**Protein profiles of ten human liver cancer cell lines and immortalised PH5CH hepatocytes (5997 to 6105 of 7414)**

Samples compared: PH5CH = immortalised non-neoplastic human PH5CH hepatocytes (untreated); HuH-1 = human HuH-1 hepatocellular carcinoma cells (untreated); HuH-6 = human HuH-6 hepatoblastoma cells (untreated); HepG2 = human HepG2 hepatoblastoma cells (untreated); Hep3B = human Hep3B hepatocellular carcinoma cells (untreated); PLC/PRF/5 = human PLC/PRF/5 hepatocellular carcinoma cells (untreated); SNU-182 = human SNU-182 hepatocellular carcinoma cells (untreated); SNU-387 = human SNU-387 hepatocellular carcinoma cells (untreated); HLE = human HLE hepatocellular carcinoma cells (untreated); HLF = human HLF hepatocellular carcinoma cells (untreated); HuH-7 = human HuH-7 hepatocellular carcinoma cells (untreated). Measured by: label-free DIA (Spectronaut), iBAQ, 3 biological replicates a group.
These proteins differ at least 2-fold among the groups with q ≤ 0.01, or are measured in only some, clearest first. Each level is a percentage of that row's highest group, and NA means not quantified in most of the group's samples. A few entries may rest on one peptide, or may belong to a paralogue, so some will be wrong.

symbol,protein id,description,PH5CH,HuH-1,HuH-6,HepG2,Hep3B,PLC/PRF/5,SNU-182,SNU-387,HLE,HLF,HuH-7
SCYL1,Q96KG9,N-terminal kinase-like protein,90,45,76,61,63,100,85,77,67,62,77
ZMYND8,Q9ULU4,MYND-type zinc finger-containing chromatin reader ZMYND8,63,64,100,85,95,59,48,43,70,72,69
ATXN2,Q99700,Ataxin-2,58,56,67,54,53,100,77,44,83,89,69
PXDC1,Q5TGL8,PX domain-containing protein 1,60,43,NA,18,NA,8,92,100,57,51,NA
ECSIT,Q9BQ95,"Evolutionarily conserved signaling intermediate in Toll pathway, mitochondrial",85,91,68,66,100,64,52,40,59,45,71
PGRMC2,O15173,Membrane-associated progesterone receptor component 2,83,31,34,51,37,40,86,100,88,55,33
TRMT5,Q32P41,tRNA (guanine(37)-N(1))-methyltransferase,88,100,63,69,64,40,58,48,72,61,61
GJC1,P36383,Gap junction gamma-1 protein,25,NA,NA,NA,25,NA,NA,NA,100,93,NA
RSRC1,Q96IZ7,Serine/Arginine-related protein 53,100,91,84,75,87,89,64,23,45,62,68
KATNB1,Q9BVA0,Katanin p80 WD40 repeat-containing subunit B1,88,64,33,86,66,46,100,37,100,72,75
ZCCHC8,Q6NZY4,Zinc finger CCHC domain-containing protein 8,89,35,63,75,100,74,54,68,96,78,74
RPL32,P62910,Large ribosomal subunit protein eL32,50,81,88,91,65,100,73,32,74,94,62
VPS33B,Q9H267,Vacuolar protein sorting-associated protein 33B,45,75,100,89,67,98,58,62,41,41,99
BORCS6,Q96GS4,BLOC-1-related complex subunit 6,84,46,72,36,81,56,30,100,63,52,58
THAP11,Q96EK4,THAP domain-containing protein 11,69,85,45,100,50,67,28,38,67,97,57
ZNF593,O00488,Zinc finger protein 593,61,42,91,69,44,46,30,34,100,59,48
LRRC8A,Q8IWT6,Volume-regulated anion channel subunit LRRC8A,84,62,69,53,53,48,66,61,38,39,100
CRCP,O75575,DNA-directed RNA polymerase III subunit RPC9,100,18,18,74,62,11,20,67,85,57,42
DDX50,Q9BQ39,ATP-dependent RNA helicase DDX50,82,64,88,48,45,47,70,65,100,99,46
SNX11,Q9Y5W9,Sorting nexin-11,100,36,56,74,51,76,28,99,87,63,38
TRAPPC13,A5PLN9,Trafficking protein particle complex subunit 13,65,58,28,18,33,61,42,44,77,100,23
PARVB,Q9HBI1,Beta-parvin,47,93,82,21,86,22,59,100,46,41,23
MIEF1,L0R8F8,Mitochondrial ribosome and complex I assembly factor AltMIEF1,73,57,63,100,73,55,62,38,49,57,44
COX16,Q9P0S2,"Cytochrome c oxidase assembly protein COX16 homolog, mitochondrial",97,47,32,66,100,38,70,24,28,30,49
CLNS1A,P54105,Methylosome subunit pICln,31,39,27,30,41,34,38,55,100,71,42
POLE4,Q9NR33,DNA polymerase epsilon subunit 4,100,48,NA,28,43,22,80,48,39,25,35
BRD1,O95696,Bromodomain-containing protein 1,75,70,76,75,100,17,18,39,35,38,75
SDE2,Q6IQ49,Splicing regulator SDE2,100,69,94,87,88,40,65,47,59,59,97
TEDC1,Q86SX3,Tubulin epsilon and delta complex protein 1,100,64,60,16,77,65,45,49,85,79,94
RRP7A,Q9Y3A4,Ribosomal RNA-processing protein 7 homolog A,55,93,100,83,62,78,61,37,62,64,45
NPTN,Q9Y639,Neuroplastin,28,58,59,43,27,88,54,53,24,38,100
CDK16,Q00536,Cyclin-dependent kinase 16,56,39,27,38,42,64,49,100,57,53,66
SKIC3,Q6PGP7,Superkiller complex protein 3,36,88,53,60,54,81,83,100,73,55,47
ISG15,P05161,Ubiquitin-like protein ISG15,36,40,95,31,61,58,38,29,31,42,100
TWSG1,Q9GZX9,Twisted gastrulation protein homolog 1,55,NA,NA,NA,NA,42,46,89,100,67,NA
NPM2,Q86SE8,Nucleoplasmin-2,NA,NA,15,98,NA,NA,NA,NA,NA,NA,100
GRK6,P43250,G protein-coupled receptor kinase 6,43,86,52,38,29,50,69,74,63,39,100
TRIM15,Q9C019,E3 ubiquitin-protein ligase TRIM15,NA,27,24,82,100,NA,NA,NA,NA,NA,NA
NEMF,O60524,Ribosome quality control complex subunit NEMF,69,66,60,61,40,70,100,84,56,47,56
CHSY1,Q86X52,Chondroitin sulfate synthase 1,66,20,55,49,35,44,87,100,63,54,48
IMMT,Q16891,MICOS complex subunit MIC60,76,76,73,88,73,93,74,100,49,52,58
TSPAN2,O60636,Tetraspanin-2,NA,NA,NA,NA,NA,NA,100,NA,NA,17,NA
MCM3AP,O60318,Germinal-center associated nuclear protein,79,46,71,79,100,62,62,62,47,48,43
PPIE,Q9UNP9,Peptidyl-prolyl cis-trans isomerase E,69,100,63,44,66,40,69,88,89,79,48
BAZ1B,Q9UIG0,Tyrosine-protein kinase BAZ1B,100,68,65,55,58,56,59,48,51,51,48
AVEN,Q9NQS1,Cell death regulator Aven,81,71,44,72,75,61,100,69,54,42,50
COL8A1,P27658,Collagen alpha-1(VIII) chain,23,NA,NA,NA,NA,NA,100,99,NA,NA,NA
GON7,Q9BXV9,EKC/KEOPS complex subunit GON7,57,21,9,14,24,15,11,58,100,31,10
OSBPL2,Q9H1P3,Oxysterol-binding protein-related protein 2,54,53,77,74,55,70,100,83,49,44,77
NCBP2,P52298,Nuclear cap-binding protein subunit 2,72,87,78,54,71,53,73,100,56,41,47
ACIN1,Q9UKV3,Apoptotic chromatin condensation inducer in the nucleus,68,100,59,83,92,60,49,56,54,54,91
CENPC,Q03188,Centromere protein C,100,51,41,93,94,50,63,94,54,44,61
SRP19,P09132,Signal recognition particle 19 kDa protein,46,88,83,100,47,82,77,56,89,80,60
DNAJB6,O75190,DnaJ homolog subfamily B member 6,100,47,67,27,55,44,98,41,50,62,48
RRP9,O43818,U3 small nucleolar RNA-interacting protein 2,34,65,66,74,42,28,44,38,100,46,37
NME6,O75414,Nucleoside diphosphate kinase 6,50,100,79,75,62,65,58,36,39,54,50
CFAP20,Q9Y6A4,Cilia- and flagella-associated protein 20,60,52,50,88,41,38,65,97,100,66,48
POLE,Q07864,DNA polymerase epsilon catalytic subunit A,82,32,33,51,60,65,27,41,95,100,58
INTS6,Q9UL03,Integrator complex subunit 6,100,68,71,93,84,43,41,49,79,69,75
ORC1,Q13415,Origin recognition complex subunit 1,42,83,37,30,15,42,16,37,100,63,22
EFCAB13,Q8IY85,EF-hand calcium-binding domain-containing protein 13,63,42,77,46,41,30,78,64,85,58,100
CLDN4,O14493,Claudin-4,NA,100,74,36,NA,NA,NA,52,NA,NA,NA
MED1,Q15648,Mediator of RNA polymerase II transcription subunit 1,100,70,52,68,68,50,50,42,70,65,58
ADPRS,Q9NX46,ADP-ribosylhydrolase ARH3,67,71,92,80,48,58,72,87,96,100,57
FBXW8,Q8N3Y1,F-box/WD repeat-containing protein 8,20,NA,31,57,64,11,63,37,55,100,39
FNBP4,Q8N3X1,Formin-binding protein 4,81,72,76,81,49,65,37,52,82,71,100
FAM219A,Q8IW50,Protein FAM219A,10,NA,NA,NA,NA,NA,32,100,NA,NA,NA
DHX40,Q8IX18,Probable ATP-dependent RNA helicase DHX40,24,24,35,72,46,53,100,23,33,61,27
SETD1B,Q9UPS6,Histone-lysine N-methyltransferase SETD1B,18,100,51,27,50,30,59,53,12,23,48
SUGP1,Q8IWZ8,SURP and G-patch domain-containing protein 1,84,55,73,61,78,84,47,56,54,55,100
RGPD1,P0DJD0,RANBP2-like and GRIP domain-containing protein 1,97,11,100,14,41,12,46,56,100,74,28
RABGGTB,P53611,Geranylgeranyl transferase type-2 subunit beta,54,90,59,53,43,72,48,100,51,49,70
MAX,P61244,Protein max,88,37,37,50,42,41,64,100,36,32,37
SLC6A17,Q9H1V8,Sodium-dependent neutral amino acid transporter SLC6A17,31,NA,NA,27,100,24,8,87,NA,56,NA
NCBP1,Q09161,Nuclear cap-binding protein subunit 1,60,82,95,71,70,63,65,100,49,49,50
BABAM1,Q9NWV8,BRISC and BRCA1-A complex member 1,82,43,61,50,46,61,100,72,57,52,68
HAUS3,Q68CZ6,HAUS augmin-like complex subunit 3,80,50,49,55,92,44,55,65,86,80,100
PDK2,Q15119,"[Pyruvate dehydrogenase (acetyl-transferring)] kinase isozyme 2, mitochondrial",44,31,31,91,20,100,94,32,15,28,90
HSBP1,O75506,Heat shock factor-binding protein 1,76,16,23,24,35,NA,18,100,78,47,56
COA7,Q96BR5,Cytochrome c oxidase assembly factor 7,61,39,38,53,52,37,30,47,100,57,27
TMEM222,Q9H0R3,Transmembrane protein 222,41,54,100,80,59,29,58,84,45,45,56
SGCE,O43556,Epsilon-sarcoglycan,NA,NA,NA,NA,NA,62,NA,100,NA,30,83
TTL,Q8NG68,Tubulin--tyrosine ligase,96,87,41,100,51,78,79,60,50,42,100
GTPBP4,Q9BZE4,GTP-binding protein 4,73,81,90,92,51,98,43,48,97,100,43
B3GNT9,Q6UX72,"UDP-GlcNAc:betaGal beta-1,3-N-acetylglucosaminyltransferase 9",NA,NA,NA,NA,NA,15,NA,100,NA,NA,NA
DDX39A,O00148,ATP-dependent RNA helicase DDX39A,92,50,49,35,100,98,38,30,43,81,75
RTF2,Q9BY42,Replication termination factor 2,100,84,72,75,45,35,43,61,58,87,41
SMAP,O00193,Small acidic protein,70,38,47,43,100,22,60,51,76,44,66
YEATS4,O95619,YEATS domain-containing protein 4,80,82,90,81,87,38,62,45,67,71,100
CLIC6,Q96NY7,Chloride intracellular channel protein 6,62,20,30,53,100,51,24,92,72,60,40
MTDH,Q86UE4,Protein LYRIC,79,100,41,64,44,72,98,54,52,41,69
CYP20A1,Q6UW02,Cytochrome P450 20A1,29,62,56,87,54,96,50,100,30,50,87
VTI1B,Q9UEU0,Vesicle transport through interaction with t-SNAREs homolog 1B,73,50,53,57,40,48,77,100,57,56,64
HSPE1,P61604,"10 kDa heat shock protein, mitochondrial",52,53,51,100,71,63,52,64,45,35,72
NOL8,Q76FK4,Nucleolar protein 8,93,100,89,89,59,61,65,30,45,40,71
CBLC,Q9ULV8,E3 ubiquitin-protein ligase CBL-C,NA,24,53,NA,100,NA,NA,NA,NA,NA,NA
Q6ZSR9,Q6ZSR9,Uncharacterized protein FLJ45252,70,68,77,47,77,44,99,100,69,61,88
SRSF9,Q13242,Serine/arginine-rich splicing factor 9,74,96,73,55,100,70,71,48,64,69,92
BCAT1,P54687,"Branched-chain-amino-acid aminotransferase, cytosolic",NA,14,23,44,43,47,100,72,88,79,49
DCUN1D4,Q92564,DCN1-like protein 4,72,57,26,44,68,23,29,29,35,75,100
LAMA2,P24043,Laminin subunit alpha-2,37,NA,100,NA,35,24,71,NA,NA,NA,16
INPP5D,Q92835,"Phosphatidylinositol 3,4,5-trisphosphate 5-phosphatase 1",12,30,41,100,17,NA,29,13,35,31,19
SNX12,Q9UMY4,Sorting nexin-12,86,63,53,34,41,91,68,98,100,60,38
DCAF16,Q9NXF7,DDB1- and CUL4-associated factor 16,85,22,28,91,100,58,49,66,97,89,79
PLCB3,Q01970,"1-phosphatidylinositol 4,5-bisphosphate phosphodiesterase beta-3",93,44,56,39,58,77,40,89,73,100,56
UBE2D3,P61077,Ubiquitin-conjugating enzyme E2 D3,100,57,65,24,78,55,96,54,62,54,80
CDK13,Q14004,Cyclin-dependent kinase 13,70,51,80,79,100,59,55,30,23,58,30
ZC3H10,Q96K80,Zinc finger CCCH domain-containing protein 10,35,57,21,NA,21,63,NA,NA,100,100,27
MED13,Q9UHV7,Mediator of RNA polymerase II transcription subunit 13,100,50,23,31,63,28,52,82,40,42,42